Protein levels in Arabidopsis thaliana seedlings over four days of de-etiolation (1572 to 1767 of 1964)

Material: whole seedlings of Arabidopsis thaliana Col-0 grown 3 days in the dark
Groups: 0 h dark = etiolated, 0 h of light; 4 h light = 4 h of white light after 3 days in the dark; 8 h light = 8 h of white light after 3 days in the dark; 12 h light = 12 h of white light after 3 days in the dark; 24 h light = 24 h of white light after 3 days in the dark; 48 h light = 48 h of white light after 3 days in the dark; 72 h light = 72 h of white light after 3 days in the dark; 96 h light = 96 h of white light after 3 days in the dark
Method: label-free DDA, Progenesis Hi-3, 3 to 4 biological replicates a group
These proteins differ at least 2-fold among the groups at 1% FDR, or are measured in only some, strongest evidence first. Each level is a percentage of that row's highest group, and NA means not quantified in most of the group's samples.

symbol,protein name,0 h dark,4 h light,8 h light,12 h light,24 h light,48 h light,72 h light,96 h light
JAL20,Jacalin-related lectin 20,100,80,73,71,49,55,43,43
At3g62530,Uncharacterized protein At3g62530,41,50,58,51,43,61,86,100
At5g10920,"Argininosuccinate lyase, chloroplastic",43,54,59,45,78,88,90,100
At1g76160,"Pectinesterase, putative",100,95,80,85,76,57,50,45
AT5G66920.1,,100,95,77,73,66,58,40,26
At5g42770,(thale cress) hypothetical protein,88,100,87,75,85,48,38,34
At4g31340,Uncharacterized protein At4g31340,96,100,97,85,56,54,47,50
RPS15AD,Small ribosomal subunit protein uS8x,40,49,44,46,64,86,100,64
At4g13350,Uncharacterized protein AT4g13350,39,45,38,58,53,65,100,95
At2g42690,Phospholipase A1-IIdelta,22,30,44,25,48,74,86,100
NAP1;2,Nucleosome assembly protein 1;2,42,59,64,61,72,70,97,100
CLC-A,Chloride channel protein CLC-a,83,100,83,62,45,46,35,38
At1g19130,RmlC-like jelly roll fold protein,66,88,100,79,59,42,36,43
rpoB,DNA-directed RNA polymerase subunit beta,37,47,59,55,78,100,79,73
At1g52360,Coatomer subunit beta'-2,97,100,86,78,60,40,47,59
At1g70190,F20P5.9 protein,98,83,81,100,71,31,62,55
At2g39080,Uncharacterized protein At2g39080,40,37,49,54,74,57,95,100
BLI,Protein BLISTER,87,72,97,100,83,70,54,47
UGT85A2,UDP-glycosyltransferase 85A2,100,95,90,90,58,51,53,47
At2g30930,Expressed protein,100,82,69,68,69,55,40,39
TOL9,TOM1-like protein 9,100,86,100,86,83,63,31,27
SUR1,S-alkyl-thiohydroximate lyase SUR1,53,54,57,48,63,68,82,100
MEBL,Membrane protein of ER body-like protein,100,91,88,81,55,44,36,43
At4g29690,At4g29690,100,88,89,91,88,73,68,47
VRN1,B3 domain-containing transcription factor VRN1,51,52,40,61,61,22,100,94
At4g28780,GDSL esterase/lipase At4g28780,46,62,52,51,66,100,100,94
HO1,"Heme oxygenase 1, chloroplastic",48,57,54,58,78,86,100,96
AT1G17100.1,,50,51,51,64,89,87,98,100
UGT76C5,UDP-glycosyltransferase 76C5,65,56,30,100,37,35,56,71
At3g02650,Small ribosomal subunit protein mS80 (rPPR6),75,100,73,60,59,48,24,36
PATL2,Patellin-2,100,91,77,72,74,55,40,41
YCF54,"Protein YCF54, chloroplastic",27,53,68,64,88,100,54,30
At5g51830,Probable fructokinase-7,43,100,77,80,64,58,35,54
At1g75680/At1g19940,Endoglucanase 10,89,92,100,81,66,56,43,44
AT3G61820.1,,50,49,50,60,58,100,92,91
AHA2,"ATPase 2, plasma membrane-type",100,97,84,69,60,48,50,52
SMC1,Structural maintenance of chromosomes protein 1,29,44,33,41,74,100,58,68
At2g21270,(thale cress) hypothetical protein,87,81,100,92,79,66,38,36
LON2,"Lon protease homolog 2, peroxisomal",48,60,64,81,100,70,57,37
SRP9,Signal recognition particle 9 kDa protein,100,71,81,82,68,45,40,32
FKBP53,Peptidyl-prolyl cis-trans isomerase FKBP53,40,31,39,34,54,35,100,99
TMN2,Transmembrane 9 superfamily member 2,85,100,85,87,58,48,51,59
MSR1,Protein MANNAN SYNTHESIS-RELATED 1,100,96,87,94,58,48,43,35
RPT5A/RPT5B,26S proteasome regulatory subunit 6A homolog A,100,86,76,75,70,74,56,49
At1g13730,At1g13730,92,100,98,78,49,32,37,46
CHLH,"Magnesium-chelatase subunit ChlH, chloroplastic",34,62,73,72,100,85,92,99
At4g01700,Glycoside hydrolase family 19 catalytic domain-containing protein,100,80,80,81,59,61,50,41
FER2,"Ferritin-2, chloroplastic",100,90,88,88,93,87,50,43
At5g22880/At2g28720/At2g37470/…,Histone H2B.10,50,51,61,64,66,76,87,100
APL3,"Glucose-1-phosphate adenylyltransferase large subunit 3, chloroplastic",73,98,100,86,93,65,50,38
AIG2A,Protein AIG2 A,56,52,55,47,71,91,100,100
PTI13,PTI1-like tyrosine-protein kinase 3,100,98,83,67,49,32,33,59
SGT1A,Protein SGT1 homolog A,38,44,51,47,48,55,86,100
EXPA11,Expansin-A11,100,86,74,70,72,67,35,56
NRPB6A,"DNA-directed RNA polymerases II, IV and V subunit 6A",100,61,70,79,52,23,44,58
RD21B,Probable cysteine protease RD21B,86,80,100,91,81,76,51,46
At1g31850,Probable methyltransferase PMT20,100,86,62,45,35,25,34,39
FTSH9/FTSH7,"ATP-dependent zinc metalloprotease FTSH 9, chloroplastic",45,50,58,56,83,100,98,84
At4g34730,"Probable ribosome-binding factor A, chloroplastic",42,44,54,70,98,67,100,97
HSP70-8,Heat shock 70 kDa protein 8,51,75,100,65,70,69,53,26
OSCA3.1,Hyperosmolality-gated Ca2+ permeable channel 3.1,42,47,54,48,61,72,81,100
TFCB,Tubulin-folding cofactor B,81,75,93,100,81,60,44,57
G6PD2,"Glucose-6-phosphate 1-dehydrogenase 2, chloroplastic",67,53,55,33,61,100,78,75
At1g33170,Probable methyltransferase PMT18,41,48,52,57,76,98,100,56
At3g04480,Diphthine--ammonia ligase,35,32,38,26,40,50,100,72
ASN1,Asparagine synthetase [glutamine-hydrolyzing] 1,82,100,52,35,43,58,39,71
PES1,"Phytyl ester synthase 1, chloroplastic",31,37,55,53,76,96,86,100
At5g41770,"Crooked neck protein, putative / cell cycle protein",98,86,100,85,81,34,41,34
AT3G13200.1,,67,75,100,77,62,26,51,76
At2g28360,SIT4 phosphatase-associated family protein,77,61,52,100,49,30,42,36
SAC7,Phosphoinositide phosphatase SAC7,97,100,81,83,55,46,46,38
ATJ15,Chaperone protein dnaJ 15,96,100,94,91,86,45,56,58
AT2G34510.1,,39,40,46,50,81,100,83,72
NPSN13,Novel plant SNARE 13,100,87,79,76,65,59,47,43
PER71,Peroxidase 71,99,91,87,96,100,91,70,47
At2g37020,Translin family protein,45,56,63,64,83,92,99,100
SPR1,Protein SPIRAL1,100,95,81,77,39,48,76,79
FER1,"Ferritin-1, chloroplastic",25,42,70,43,100,64,44,30
AT5G08580.1,,100,89,88,73,64,53,39,39
At4g24270,RRM domain-containing protein,38,42,38,25,83,84,100,93
BGAL4/BGAL12/BGAL7,Beta-galactosidase 4,100,86,79,93,85,66,53,46
KING1,SNF1-related protein kinase regulatory subunit gamma-1,83,100,96,86,89,66,47,40
HPAT1,Hydroxyproline O-arabinosyltransferase 1,87,100,93,92,69,53,49,37
SYP32,Syntaxin-32,89,72,66,100,91,90,47,26
At4g22300,Probable carboxylesterase SOBER1-like,100,84,96,76,64,58,36,33
UGT71C1,Flavonol 3-O-glucosyltransferase UGT71C1,76,88,59,47,26,29,100,80
At1g04040,At1g04040/F21M11_2,90,78,67,100,66,41,47,52
WHY3,"Single-stranded DNA-binding protein WHY3, chloroplastic",43,56,56,64,88,90,100,84
RBG2,"Glycine-rich RNA-binding protein 2, mitochondrial",92,100,89,91,70,69,53,47
CKA4,"Casein kinase II subunit alpha-4, chloroplastic",65,81,82,76,77,100,57,34
At3g02320,tRNA (guanine(26)-N(2))-dimethyltransferase 2,43,54,40,35,38,71,86,100
At4g16800,"Probable enoyl-CoA hydratase 2, mitochondrial",85,89,100,99,76,69,40,52
CCT6A,T-complex protein 1 subunit zeta 1,100,85,87,72,56,62,59,35
At3g13160,Small ribosomal subunit protein mS79 (rPPR3b),100,83,92,86,67,45,43,51
CCT6B,T-complex protein 1 subunit zeta 2,100,85,87,72,56,62,59,35
PTAC12,"Protein PLASTID TRANSCRIPTIONALLY ACTIVE 12, chloroplastic",45,46,60,62,95,100,80,74
WIN2,Probable protein phosphatase 2C 59,100,68,95,69,50,44,47,37
At1g71070,At1g71070/F23N20_6,100,95,88,66,54,43,48,39
AT5G08450.1,,100,76,83,86,60,43,38,47
AT5G66200.1,,100,74,70,67,60,37,33,41
SYN4/SYN3,Sister chromatid cohesion 1 protein 4,97,100,98,92,68,44,33,41
TMN11,Transmembrane 9 superfamily member 11,100,90,89,74,54,50,53,41
AGD8,Probable ADP-ribosylation factor GTPase-activating protein AGD8,100,79,73,75,55,46,49,56
AT2G04039.1,,47,36,42,39,49,66,97,100
FTSH12,"ATP-dependent zinc metalloprotease FTSH 12, chloroplastic",44,48,58,58,84,99,100,91
ECR,Very-long-chain enoyl-CoA reductase,84,86,100,88,51,45,64,61
SYP43,Syntaxin-43,92,100,83,92,43,41,32,52
CBSCBSPB1,CBS domain-containing protein CBSCBSPB1,88,100,73,80,81,41,32,28
At3g63000,NPL4-like protein 1,100,79,89,86,80,71,47,49
MSRB2,"Peptide methionine sulfoxide reductase B2, chloroplastic",48,48,52,60,77,51,97,100
SDR1,(+)-neomenthol dehydrogenase,38,41,45,52,64,77,95,100
DRT102,DNA damage-repair/toleration protein DRT102,90,93,100,67,65,57,46,46
At3g17430,Probable sugar phosphate/phosphate translocator At3g17430,100,96,73,100,68,29,86,68
PAH2,Phosphatidate phosphatase PAH2,96,81,74,100,74,33,49,36
At4g15390,HSR201 like protein,72,70,77,86,67,100,46,37
At5g22020,At5g22020,35,57,54,61,87,78,100,86
At4g26130,AT4g26130/F20B18_240,86,84,95,100,57,30,66,74
KNAT4,Homeobox protein knotted-1-like 4,34,55,62,69,82,100,89,89
HSP90-6,"Heat shock protein 90-6, mitochondrial",68,84,78,83,69,37,92,100
VHA-G2,V-type proton ATPase subunit G2,100,96,86,92,69,66,49,47
PER73,Peroxidase 73,96,100,75,96,73,91,71,45
MEB1,Membrane protein of ER body 1,92,79,74,76,45,49,77,100
CSY4/CSY5,"Citrate synthase 4, mitochondrial",100,97,100,94,75,54,49,54
SYP51,Syntaxin-51,34,30,44,47,41,100,78,98
At4g18440,Adenylosuccinate lyase,38,49,46,50,71,70,94,100
TUBB4,Tubulin beta-4 chain,100,87,78,72,48,56,52,58
At1g60770,Large ribosomal subunit protein mL101 (rPPR4),38,37,35,36,35,100,47,44
MPK6,Mitogen-activated protein kinase 6,100,94,84,86,78,75,57,47
FKBP15-1,Peptidyl-prolyl cis-trans isomerase FKBP15-1,100,90,85,81,68,65,57,50
MIA40,Mitochondrial intermembrane space import and assembly protein 40 homolog,100,76,95,97,62,67,47,39
At5g23250,"Succinate--CoA ligase [ADP-forming] subunit alpha-2, mitochondrial",89,100,97,98,74,60,49,36
At5g52580,TBC1 domain family member 15,100,85,81,74,67,64,53,39
SYP61,Syntaxin-61,86,92,100,80,70,34,76,87
NIFS1,"Cysteine desulfurase, mitochondrial",98,88,100,89,70,73,43,50
AT1G03110.1,,100,97,90,89,77,72,41,43
ATI2,ATG8-interacting protein 2,100,63,68,53,45,36,44,41
FATA2,"Oleoyl-acyl carrier protein thioesterase 2, chloroplastic",50,44,43,44,55,79,100,95
RABE1E,Ras-related protein RABE1e,66,100,71,93,79,39,60,34
PIP1-3,Aquaporin PIP1-3,100,84,77,76,52,45,50,43
CYP18-3,Peptidyl-prolyl cis-trans isomerase CYP18-3,100,81,91,86,69,68,46,50
RH14/RH40/RH46,DEAD-box ATP-dependent RNA helicase 14,41,40,45,31,68,72,78,100
At5g51220,Uncharacterized protein At5g51220,80,85,76,100,77,60,48,30
At3g56060,Glucose-methanol-choline oxidoreductase N-terminal domain-containing protein,86,100,64,59,64,44,39,34
I-2,Protein phosphatase inhibitor 2,100,95,95,96,84,38,68,77
At1g20430,Uncharacterized protein,98,94,100,66,50,50,52,42
LTL1,GDSL esterase/lipase LTL1,60,63,69,91,95,100,86,33
At1g23440,(thale cress) hypothetical protein,94,100,84,96,70,48,47,41
At4g31480,Coatomer subunit beta-1,83,100,91,95,66,45,47,69
At5g02590,Tetratricopeptide repeat (TPR)-like superfamily protein,91,76,100,94,84,33,67,66
DAAT,"D-amino-acid transaminase, chloroplastic",39,43,48,49,76,100,94,88
RBP45B,Polyadenylate-binding protein RBP45B,33,53,61,61,83,100,100,96
JAR1,Jasmonoyl--L-amino acid synthetase JAR1,100,73,94,86,36,54,30,42
FDC1,"Ferredoxin C 1, chloroplastic",48,43,52,54,69,85,88,100
EIF4B3,Eukaryotic translation initiation factor 4B3,65,53,63,71,63,39,88,100
At5g58005,"Cytochrome c oxidase, subunit Vib family protein",100,76,52,74,78,69,45,34
At4g13720,Inosine triphosphate pyrophosphatase,45,47,43,48,57,91,96,100
GC1,Golgin candidate 1,100,84,96,53,55,45,36,39
At5g61310,Probable cytochrome c oxidase subunit 5C-3,100,85,80,97,70,74,58,44
FTSZ2-2,"Cell division protein FtsZ homolog 2-2, chloroplastic",28,57,59,63,76,83,67,100
At3g28460,Methyltransferase,36,31,30,37,77,100,67,44
CIA1,Protein CIA1,100,72,80,61,47,31,36,41
At5g61910,DCD (Development and Cell Death) domain protein,93,89,77,100,51,79,37,38
At5g24690,Uncharacterized protein At5g24690,49,65,71,58,81,100,95,89
BCAT5,"Branched-chain-amino-acid aminotransferase 5, chloroplastic",41,52,56,54,62,75,100,88
PHOS34,Universal stress protein PHOS34,80,100,94,92,79,53,55,45
ACX1.2,Putative peroxisomal acyl-coenzyme A oxidase 1.2,90,100,82,84,81,50,48,32
GPX8,Probable glutathione peroxidase 8,93,92,100,94,50,55,43,52
NET2D,Protein NETWORKED 2D,100,70,72,66,54,38,42,57
BZIP30,bZIP transcription factor 30,100,88,78,74,53,44,44,55
ECT3,YTH domain-containing protein ECT3,48,49,75,100,49,53,52,64
PDS,"15-cis-phytoene desaturase, chloroplastic/chromoplastic",53,44,62,55,66,83,100,90
IPS3,Probable inositol 3-phosphate synthase isozyme 3,68,78,86,63,35,29,68,100
At3g55600,At3g55600,77,79,100,83,55,37,33,64
At5g57120,Srp40 C-terminal domain-containing protein,43,45,63,65,65,81,83,100
PAE12,Pectin acetylesterase 12,100,97,93,97,85,53,62,47
MRF1,MA3 DOMAIN-CONTAINING TRANSLATION REGULATORY FACTOR 1,91,100,92,90,84,67,51,47
At3g12260,NADH dehydrogenase [ubiquinone] 1 alpha subcomplex subunit 6,96,100,89,90,59,60,44,52
EML,Embryogenesis-like protein,100,94,80,95,67,46,52,55
At1g14930,(thale cress) hypothetical protein,100,84,77,86,66,48,49,45
PER56,Peroxidase 56,100,99,81,75,70,61,61,48
PDIL1-3,Protein disulfide isomerase-like 1-3,100,91,87,81,63,54,54,48
STR11,"Rhodanese-like domain-containing protein 11, chloroplastic",59,39,47,44,56,78,92,100
THY-1/THY-2,Bifunctional dihydrofolate reductase-thymidylate synthase 1,38,38,45,39,77,100,83,75
GGR,"Heterodimeric geranylgeranyl pyrophosphate synthase small subunit, chloroplastic",44,41,44,49,64,90,100,66
TIM44-2/TIM44-1,Mitochondrial import inner membrane translocase subunit TIM44-2,100,96,96,100,60,39,58,40
EIF4G,Eukaryotic translation initiation factor 4G,100,93,97,95,79,65,58,47
RABA1C,Ras-related protein RABA1c,95,93,100,92,76,66,60,49
At3g22845,Transmembrane emp24 domain-containing protein p24beta3,95,100,94,91,71,43,62,61
At1g16560,Post-GPI attachment to proteins factor 3,55,60,48,60,31,31,68,100
XDH1/XDH2,Xanthine dehydrogenase 1,82,100,83,87,71,73,52,44
At1g30720,Berberine bridge enzyme-like 10,91,73,70,100,87,88,67,42
SCPL35,Serine carboxypeptidase-like 35,100,89,74,75,44,40,50,45
REM19,B3 domain-containing protein REM19,100,76,75,68,70,64,48,43
ZHD1,Zinc-finger homeodomain protein 1,32,48,97,43,100,69,81,99
ANN1,Annexin D1,56,55,42,49,69,63,85,100
PAL3,Phenylalanine ammonia-lyase 3,35,45,53,59,69,80,100,82